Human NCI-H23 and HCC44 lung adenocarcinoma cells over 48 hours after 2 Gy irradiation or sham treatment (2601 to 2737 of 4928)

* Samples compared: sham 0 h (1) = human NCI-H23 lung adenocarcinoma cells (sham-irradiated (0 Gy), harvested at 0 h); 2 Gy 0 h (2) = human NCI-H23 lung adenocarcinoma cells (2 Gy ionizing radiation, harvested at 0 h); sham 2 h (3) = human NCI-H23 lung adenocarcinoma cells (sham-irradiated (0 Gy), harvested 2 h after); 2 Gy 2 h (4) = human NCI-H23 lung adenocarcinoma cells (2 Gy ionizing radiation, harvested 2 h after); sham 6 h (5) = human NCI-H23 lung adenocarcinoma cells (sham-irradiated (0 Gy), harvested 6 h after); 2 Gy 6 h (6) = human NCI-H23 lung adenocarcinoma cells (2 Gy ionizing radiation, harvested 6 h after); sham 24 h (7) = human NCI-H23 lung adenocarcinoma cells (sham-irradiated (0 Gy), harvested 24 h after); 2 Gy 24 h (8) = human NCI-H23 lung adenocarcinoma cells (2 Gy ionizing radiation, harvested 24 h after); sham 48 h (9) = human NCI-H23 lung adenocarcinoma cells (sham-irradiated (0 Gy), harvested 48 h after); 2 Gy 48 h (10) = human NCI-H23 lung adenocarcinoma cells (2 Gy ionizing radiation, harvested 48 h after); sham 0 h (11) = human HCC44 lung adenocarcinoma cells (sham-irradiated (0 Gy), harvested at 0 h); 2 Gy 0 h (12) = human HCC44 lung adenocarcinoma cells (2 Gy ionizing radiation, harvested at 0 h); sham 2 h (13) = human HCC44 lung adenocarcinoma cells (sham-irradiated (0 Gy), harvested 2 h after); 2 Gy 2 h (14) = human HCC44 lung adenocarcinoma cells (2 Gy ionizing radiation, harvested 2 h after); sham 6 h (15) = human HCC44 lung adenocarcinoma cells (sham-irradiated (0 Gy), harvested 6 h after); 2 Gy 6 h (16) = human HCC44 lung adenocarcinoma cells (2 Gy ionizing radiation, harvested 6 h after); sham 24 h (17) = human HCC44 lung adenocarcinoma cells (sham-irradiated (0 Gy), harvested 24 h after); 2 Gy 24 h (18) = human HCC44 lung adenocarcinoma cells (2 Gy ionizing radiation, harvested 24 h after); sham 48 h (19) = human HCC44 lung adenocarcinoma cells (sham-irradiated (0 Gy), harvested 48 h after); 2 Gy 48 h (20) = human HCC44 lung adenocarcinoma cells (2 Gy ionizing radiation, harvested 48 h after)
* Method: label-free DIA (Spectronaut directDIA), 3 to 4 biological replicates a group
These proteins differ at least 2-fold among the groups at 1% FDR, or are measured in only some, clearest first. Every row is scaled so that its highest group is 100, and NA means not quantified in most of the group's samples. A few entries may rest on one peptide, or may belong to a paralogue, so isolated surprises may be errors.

gene name,protein name,sham 0 h (1),2 Gy 0 h (2),sham 2 h (3),2 Gy 2 h (4),sham 6 h (5),2 Gy 6 h (6),sham 24 h (7),2 Gy 24 h (8),sham 48 h (9),2 Gy 48 h (10),sham 0 h (11),2 Gy 0 h (12),sham 2 h (13),2 Gy 2 h (14),sham 6 h (15),2 Gy 6 h (16),sham 24 h (17),2 Gy 24 h (18),sham 48 h (19),2 Gy 48 h (20)
NDUFB8,"NADH dehydrogenase [ubiquinone] 1 beta subcomplex subunit 8, mitochondrial",46,58,46,39,48,44,40,38,32,34,93,100,72,79,87,83,91,97,95,96
MTCL2,Microtubule cross-linking factor 2,69,68,92,96,82,91,85,100,91,99,41,37,47,37,41,45,41,36,38,37
FAM89A,Protein FAM89A,22,NA,NA,NA,NA,NA,26,NA,27,30,45,40,66,92,54,59,61,62,100,73
METTL16,RNA N(6)-adenosine-methyltransferase METTL16,56,53,78,73,64,73,67,70,86,100,48,42,56,53,49,55,38,36,38,50
B4E1Z4,Complement C2,32,36,27,26,38,44,29,28,21,28,100,62,85,50,74,63,26,54,23,26
ABCA1,Phospholipid-transporting ATPase ABCA1,31,17,23,48,33,45,32,38,27,32,50,56,65,37,69,94,99,100,74,76
EVA1B,Protein eva-1 homolog B,75,92,80,54,87,74,89,73,100,82,31,NA,18,31,23,23,32,35,36,28
EIF4EBP1,Eukaryotic translation initiation factor 4E-binding protein 1,45,40,57,36,31,58,74,69,90,100,22,30,25,20,21,29,26,30,37,20
RNF14,E3 ubiquitin-protein ligase RNF14,63,53,83,82,58,91,78,100,75,82,23,NA,31,23,28,27,30,24,26,21
RAB21,Ras-related protein Rab-21,60,63,52,59,59,53,49,49,48,47,100,96,91,92,90,92,76,85,73,84
TPRKB,EKC/KEOPS complex subunit TPRKB,52,56,65,57,66,67,68,74,77,100,25,30,44,38,49,44,33,33,35,18
EIF2D,Eukaryotic translation initiation factor 2D,42,43,47,56,44,51,50,49,56,57,92,73,100,83,95,98,77,66,72,78
POLDIP3,Polymerase delta-interacting protein 3,82,52,50,58,59,40,47,37,32,26,100,99,82,73,86,73,68,84,68,80
HDLBP,High density lipoprotein binding protein,61,61,58,58,65,57,52,54,55,50,100,93,91,90,92,94,74,79,84,83
ECD,Protein ecdysoneless homolog,67,68,92,95,78,97,80,100,62,84,50,53,45,48,52,53,49,32,28,22
RSF1,Remodeling and spacing factor 1,100,38,44,44,59,61,55,54,58,78,17,41,18,22,21,25,22,18,NA,11
VPS37A,Vacuolar protein sorting-associated protein 37A,58,72,69,51,58,52,61,76,88,100,19,31,22,53,14,19,27,20,18,16
WRN,Bifunctional 3'-5' exonuclease/ATP-dependent helicase WRN,80,79,76,79,80,77,85,93,100,96,47,56,51,47,49,51,45,52,40,43
PTGR2,Prostaglandin reductase 2,33,32,46,48,36,47,49,67,88,100,26,25,32,25,28,37,66,32,64,48
RAB13,Ras-related protein Rab-13,51,54,43,49,56,47,47,49,44,45,90,100,75,79,85,83,73,85,72,75
PSMA5,Proteasome subunit alpha type-5,51,54,78,62,56,82,68,83,78,100,30,28,36,34,34,35,49,35,43,31
RBL1,Retinoblastoma-like protein 1,49,43,56,65,61,63,60,62,52,50,96,92,91,98,88,100,86,88,74,87
CTDSP2,Carboxy-terminal domain RNA polymerase II polypeptide A small phosphatase 2,94,91,73,61,100,70,59,71,43,30,NA,NA,20,15,16,NA,21,28,21,27
C1QTNF3,Complement C1q tumor necrosis factor-related protein 3,21,35,27,45,32,25,25,21,20,27,98,98,56,87,98,100,30,89,46,40
RXRB,Retinoic acid receptor RXR-beta,54,52,48,50,49,47,52,46,58,58,89,79,86,86,85,92,76,87,80,100
BUD23,18S rRNA (guanine-N(7))-methyltransferase,86,73,100,96,93,91,88,89,95,96,59,59,80,82,58,68,51,46,36,46
SLC35D2,Nucleotide sugar transporter SLC35D2,30,33,28,27,37,27,34,33,21,34,96,84,92,100,72,97,82,93,52,73
CTU2,Cytoplasmic tRNA 2-thiolation protein 2,66,50,57,72,51,67,75,87,100,87,34,22,41,29,28,28,52,25,28,26
ADGRG6,Adhesion G-protein coupled receptor G6,84,100,83,74,89,81,95,96,89,73,45,49,36,48,44,48,51,60,93,86
UBR3,E3 ubiquitin-protein ligase UBR3,91,53,69,91,76,71,89,91,70,100,5,16,59,61,NA,57,51,61,69,68
GON4L,GON-4-like protein,87,93,91,80,83,95,100,92,83,86,58,69,43,46,48,39,46,54,51,51
SLC39A14,Metal cation symporter ZIP14,86,100,76,77,95,81,76,83,59,65,53,53,49,56,57,57,41,46,52,45
SMC5,Structural maintenance of chromosomes protein 5,44,45,42,49,49,41,44,41,40,31,91,75,92,83,100,98,70,95,69,91
MIGA2,Mitoguardin 2,51,26,25,39,21,27,15,17,30,NA,100,55,80,99,74,87,87,77,47,76
EXOC6,Exocyst complex component 6,49,57,54,55,56,54,53,56,60,62,68,71,89,82,84,88,79,89,89,100
CAVIN2,Caveolae-associated protein 2,NA,NA,23,13,85,NA,NA,NA,NA,NA,31,21,19,20,13,18,38,45,100,92
SEC61A1,Protein transport protein Sec61 subunit alpha isoform 1,62,62,47,55,59,49,48,51,47,46,100,99,87,93,85,95,73,84,78,85
TMEM19,Transmembrane protein 19,95,89,82,87,100,82,80,78,89,80,48,35,47,54,50,51,54,52,39,53
TANC1,Protein TANC1,50,55,46,55,60,51,53,59,55,61,89,86,97,81,87,92,87,94,100,100
BOLA2,BolA-like protein 2,70,77,97,77,76,88,94,88,98,100,40,37,38,41,43,42,48,33,48,35
TRIM41,E3 ubiquitin-protein ligase TRIM41,100,75,81,90,95,77,70,73,59,52,43,36,41,47,52,47,37,49,29,33
RBCK1,RanBP-type and C3HC4-type zinc finger-containing protein 1,26,37,60,51,29,33,68,62,81,100,NA,NA,28,24,25,23,39,16,39,41
ERCC2,General transcription and DNA repair factor IIH helicase subunit XPD,51,47,52,52,48,52,53,53,57,59,86,74,88,81,87,88,88,80,90,100
STK39,STE20/SPS1-related proline-alanine-rich protein kinase,59,55,66,54,62,57,78,87,89,100,37,25,39,40,42,37,53,41,48,55
FARP2,"FERM, ARH/RhoGEF and pleckstrin domain protein 2",92,100,79,85,93,83,91,97,82,86,48,50,39,50,48,49,45,51,53,51
APIP,Methylthioribulose-1-phosphate dehydratase,39,51,64,42,38,82,55,62,82,100,23,13,30,36,31,40,51,27,51,32
VBP1,Prefoldin subunit 3,64,70,88,74,63,91,87,86,90,100,38,35,35,39,43,38,53,35,48,34
NUDCD1,NudC domain-containing protein 1,51,48,76,70,55,71,72,84,89,100,42,35,41,46,44,42,54,37,46,33
EIF2AK1,Eukaryotic translation initiation factor 2-alpha kinase 1,39,42,58,33,45,37,38,31,30,21,75,NA,50,60,69,NA,74,55,100,70
CTBP2,C-terminal-binding protein 2,44,42,56,60,51,55,55,55,57,56,70,67,100,89,78,83,93,87,87,95
OGFOD2,2-oxoglutarate and iron-dependent oxygenase domain-containing protein 2,58,60,75,86,63,86,85,95,100,98,34,NA,30,57,40,26,41,26,35,60
ERGIC3,Endoplasmic reticulum-Golgi intermediate compartment protein 3,100,99,87,71,82,84,84,84,80,84,59,61,50,55,49,49,44,48,53,51
MTMR2,"Phosphatidylinositol-3,5-bisphosphate 3-phosphatase MTMR2",53,53,47,57,54,52,45,55,58,54,86,84,100,87,84,96,92,87,84,95
IFNGR1,Interferon gamma receptor 1,43,56,40,43,49,47,43,35,40,41,69,70,64,79,70,74,74,84,100,88
HMMR,Hyaluronan mediated motility receptor,39,42,58,52,43,62,61,100,45,75,40,42,50,49,34,65,36,38,39,35
SEC22A,Vesicle-trafficking protein SEC22a,100,90,66,75,88,80,75,75,88,74,54,61,52,52,47,45,47,60,37,53
FBXO42,F-box only protein 42,89,59,85,82,77,89,73,89,86,100,NA,NA,39,43,32,48,31,31,NA,22
UBXN4,UBX domain-containing protein 4,56,60,51,51,54,51,46,47,55,49,89,94,84,85,83,85,77,83,97,100
PPP4R3B,Serine/threonine-protein phosphatase 4 regulatory subunit 3B,53,55,71,59,61,76,55,92,85,100,30,26,43,50,46,47,44,42,40,26
SCAND1,SCAN domain-containing protein 1,NA,NA,21,NA,NA,18,NA,NA,NA,NA,NA,NA,NA,50,48,47,54,49,100,63
C1QTNF6,Complement C1q tumor necrosis factor-related protein 6,13,12,NA,32,16,33,19,NA,NA,100,56,62,54,65,56,57,69,82,78,60
FLNA,Filamin-A,36,41,52,47,46,49,46,45,46,48,63,62,100,82,80,84,72,75,82,84
NOMO1,BOS complex subunit NOMO1,80,87,73,76,100,93,74,70,61,77,48,44,30,35,39,35,24,28,35,35
HINT3,Adenosine 5'-monophosphoramidase HINT3,82,87,88,85,90,87,82,88,100,86,29,20,29,29,30,31,36,38,44,43
BUD31,Protein BUD31 homolog,100,72,68,75,71,63,61,61,34,36,88,78,75,71,82,77,61,71,56,61
GLMN,Glomulin,69,64,86,86,72,85,91,100,93,97,35,41,45,40,46,44,61,42,41,43
ATP7A,Copper-transporting ATPase 1,92,100,79,85,96,86,87,96,92,97,45,44,44,47,44,48,51,50,61,63
IPO8,Importin-8,70,67,85,81,74,88,95,100,71,90,40,42,38,36,40,37,47,35,41,42
DENND11,DENN domain-containing protein 11,50,65,49,54,58,46,55,51,41,46,99,92,100,88,91,95,83,77,87,96
UBE2S,Ubiquitin-conjugating enzyme E2 S,58,61,67,83,71,70,60,74,31,49,74,74,89,89,81,100,48,54,49,47
KLHL7,Kelch-like protein 7,100,89,76,69,74,80,90,86,72,59,53,35,35,43,45,42,55,69,52,60
PLEKHA2,Pleckstrin homology domain-containing family A member 2,NA,NA,NA,16,NA,NA,NA,21,NA,NA,55,48,60,55,54,67,89,63,88,100
PIK3R1,Phosphatidylinositol 3-kinase regulatory subunit alpha,41,39,42,51,47,43,49,50,49,58,84,71,100,78,82,91,91,78,74,83
SUPT6H,Transcription elongation factor SPT6,100,36,48,34,39,48,63,51,37,40,24,29,26,22,26,24,31,25,23,19
ATG5,Autophagy protein 5,75,69,78,75,70,84,77,86,100,92,46,51,50,42,41,41,58,38,42,40
TNFRSF1A,Tumor necrosis factor receptor superfamily member 1A,88,94,63,64,74,79,73,72,100,92,38,38,28,31,38,36,51,53,67,55
GALM,Galactose mutarotase,55,63,72,72,51,46,65,75,63,100,14,8,36,59,16,30,26,25,26,29
ARIH1,E3 ubiquitin-protein ligase ARIH1,57,42,63,79,61,86,82,99,100,91,29,26,32,32,34,28,47,38,41,43
ZFP36L2,mRNA decay activator protein ZFP36L2,61,67,94,100,82,71,82,75,68,72,38,30,38,43,40,39,31,36,27,29
LUC7L,Putative RNA-binding protein Luc7-like 1,38,34,50,53,43,48,47,48,41,51,62,61,100,81,98,89,84,77,65,69
FBXL4,F-box/LRR-repeat protein 4,NA,50,NA,NA,16,NA,NA,NA,25,NA,84,100,66,74,78,82,68,71,76,88
OGFR,Opioid growth factor receptor,54,53,73,64,58,74,78,77,86,100,31,32,35,35,39,31,55,31,41,29
NPEPPS,Puromycin-sensitive aminopeptidase,65,68,76,75,74,85,85,94,100,91,41,39,40,39,39,40,60,39,52,44
LOXL2,Lysyl oxidase homolog 2,74,67,51,63,69,61,57,56,40,44,89,85,75,72,89,86,79,100,87,99
CAMSAP2,Calmodulin-regulated spectrin-associated protein 2,46,45,51,58,52,50,44,49,49,56,84,75,100,80,86,97,77,64,61,61
TMEM237,Transmembrane protein 237,80,100,71,70,77,65,77,70,58,60,36,32,40,40,36,41,44,49,45,43
CUL4B,Cullin 4B,69,55,71,59,61,73,75,79,100,85,37,38,46,43,47,44,69,48,60,50
PAFAH1B3,Platelet-activating factor acetylhydrolase IB subunit alpha1,54,59,80,76,65,72,74,87,100,97,34,40,34,34,40,33,54,32,47,36
CWF19L1,CWF19-like protein 1,52,49,59,63,60,56,57,57,59,57,89,85,97,97,94,100,83,81,81,82
RRAGC,Ras-related GTP-binding protein C,44,50,50,59,50,56,53,72,100,89,40,35,37,39,42,40,42,36,50,50
POLR3GL,DNA-directed RNA polymerase III subunit RPC7-like,22,NA,19,38,23,NA,35,16,28,23,49,NA,89,NA,89,65,91,87,100,63
BCAT1,"Branched-chain-amino-acid aminotransferase, cytosolic",31,34,29,38,29,25,24,21,27,34,69,54,80,54,62,66,100,53,86,83
GPAA1,GPI-anchor transamidase component GPAA1,65,60,52,56,62,49,49,50,53,45,87,87,79,75,78,81,76,85,81,100
UBN2,Ubinuclein-2,95,68,65,68,75,70,81,81,91,100,42,24,37,40,45,40,41,44,36,39
MTA3,Metastasis-associated protein MTA3,100,75,66,53,73,58,84,73,78,54,43,40,32,36,41,32,34,46,33,34
NCF2,Neutrophil cytosol factor 2,41,35,18,21,28,72,29,36,47,33,100,80,97,54,80,79,65,65,48,65
GOLGA1,Golgin subfamily A member 1,90,100,89,77,91,88,94,65,73,67,42,40,40,51,43,44,43,42,52,36
TSFM,"Elongation factor Ts, mitochondrial",95,100,78,80,93,80,78,79,77,65,52,49,54,60,46,51,55,59,59,59
MLLT10,Protein AF-10,93,78,85,84,86,100,95,92,72,81,32,40,32,34,33,28,28,29,24,34
YWHAZ,14-3-3 protein zeta/delta,54,58,78,65,62,80,77,83,97,100,35,35,30,35,41,35,54,39,48,36
HSP90AB2P,Putative heat shock protein HSP 90-beta 2,53,63,80,90,63,53,81,100,72,98,12,32,18,19,23,20,31,13,23,16
ELP6,Elongator complex protein 6,53,47,68,63,46,75,78,81,71,100,31,31,32,30,32,31,45,29,45,38
NAT14,Probable N-acetyltransferase 14,42,44,30,39,42,35,34,34,48,34,66,63,61,50,61,62,70,74,70,100
VSIG10,V-set and immunoglobulin domain-containing protein 10,26,46,60,37,31,31,33,34,19,37,75,74,71,62,79,76,69,59,100,70
TIMMDC1,"Complex I assembly factor TIMMDC1, mitochondrial",95,100,67,71,91,84,72,76,61,70,53,52,48,57,48,51,48,49,48,49
DCAF1,DDB1- and CUL4-associated factor 1,49,42,73,78,62,80,81,93,100,98,34,27,48,52,41,49,44,33,38,34
PPIE,Peptidyl-prolyl cis-trans isomerase E,100,64,76,59,63,69,71,65,73,66,41,44,34,44,48,40,49,46,49,38
DUS2,tRNA-dihydrouridine(20) synthase [NAD(P)+]-like,54,53,49,59,57,56,55,60,56,52,100,84,95,93,84,95,89,85,88,97
MOB4,MOB-like protein phocein,81,91,77,87,70,86,83,87,100,96,54,47,59,58,52,58,59,59,65,61
EHD3,EH domain-containing protein 3,67,77,77,76,86,80,82,90,92,100,33,38,51,59,45,47,58,53,45,45
TAF6L,TAF6-like RNA polymerase II p300/CBP-associated factor-associated factor 65 kDa subunit 6L,34,34,35,48,36,44,38,44,46,38,89,89,94,68,97,80,97,100,60,87
SLC39A11,Solute carrier family 39 member 11,92,87,73,88,73,77,72,82,99,100,44,28,40,31,36,40,41,40,36,41
TSR3,18S rRNA aminocarboxypropyltransferase,30,24,35,52,29,30,21,38,19,36,78,64,89,73,68,100,67,47,45,39
WDR73,Integrator complex assembly factor WDR73,62,58,81,93,69,86,90,100,34,63,44,38,65,39,49,37,39,27,34,17
PLS3,Plastin-3,74,75,86,82,73,94,93,99,96,100,45,40,45,44,41,44,62,44,55,47
NXPE3,NXPE family member 3,25,39,25,36,46,28,36,21,NA,NA,77,69,85,100,69,91,73,86,84,98
GNPDA1,Glucosamine-6-phosphate deaminase 1,56,59,83,68,61,93,71,83,92,100,33,24,31,37,39,32,67,35,53,38
NDUFAF5,"Arginine-hydroxylase NDUFAF5, mitochondrial",64,58,45,54,57,48,44,45,47,49,91,100,81,91,85,88,81,89,93,100
RPP38,Ribonuclease P protein subunit p38,78,73,89,93,92,90,91,99,100,96,41,43,55,47,46,52,54,51,48,53
STAT2,Signal transducer and activator of transcription 2,52,58,57,59,54,62,78,77,93,100,43,37,53,49,46,49,55,50,55,56
SLC22A23,Solute carrier family 22 member 23,73,100,65,74,85,70,70,62,72,77,NA,NA,18,28,28,19,27,31,38,45
RFK,Riboflavin kinase,53,60,72,95,63,69,52,100,55,66,14,NA,35,23,20,26,44,25,23,48
PHLDA2,Pleckstrin homology-like domain family A member 2,91,94,75,100,95,72,64,65,48,49,70,94,68,81,75,65,46,50,44,43
CD47,Leukocyte surface antigen CD47,43,51,42,38,41,38,40,35,31,37,66,66,45,55,65,56,63,59,100,72
FUCA1,Tissue alpha-L-fucosidase,47,52,40,39,43,42,37,40,48,45,61,65,49,44,55,54,64,71,96,100
BCAS3,BCAS3 microtubule associated cell migration factor,56,62,63,69,61,65,65,82,100,100,28,31,30,31,36,30,39,29,45,42
NRGN,Neurogranin,37,40,45,37,44,50,70,69,50,100,NA,NA,NA,NA,NA,NA,NA,NA,6,NA
PLCB1,"1-phosphatidylinositol 4,5-bisphosphate phosphodiesterase beta-1",71,76,52,53,67,62,58,70,100,83,24,75,35,47,27,34,12,30,20,18
METTL9,Protein-L-histidine N-pros-methyltransferase,61,60,46,57,56,53,47,52,42,47,88,100,93,93,84,88,72,75,69,75
HIRIP3,HIRA-interacting protein 3,92,72,93,77,62,97,89,75,68,100,15,31,23,29,55,31,27,18,33,38
CNNM2,Metal transporter CNNM2,93,90,69,69,84,73,86,85,100,99,45,34,34,47,39,43,41,47,54,58
ERI3,ERI1 exoribonuclease 3,71,75,69,88,75,80,82,84,100,90,46,45,52,50,55,53,55,59,52,70
ERO1B,ERO1-like protein beta,41,51,43,41,48,48,42,51,100,87,NA,NA,43,48,NA,NA,NA,NA,NA,27
ZMYM6,Zinc finger MYM-type protein 6,88,84,74,90,81,87,68,95,100,97,48,42,48,53,51,58,43,54,33,36
S100A4,Protein S100-A4,24,10,19,20,10,10,13,8,10,26,89,100,12,9,75,18,9,13,25,21
INTS10,Integrator complex subunit 10,100,95,85,87,76,79,82,73,58,56,88,79,77,82,76,76,57,66,42,43
MAD2L2,Mitotic spindle assembly checkpoint protein MAD2B,100,71,68,78,77,73,84,82,79,54,49,46,43,48,45,43,46,47,36,41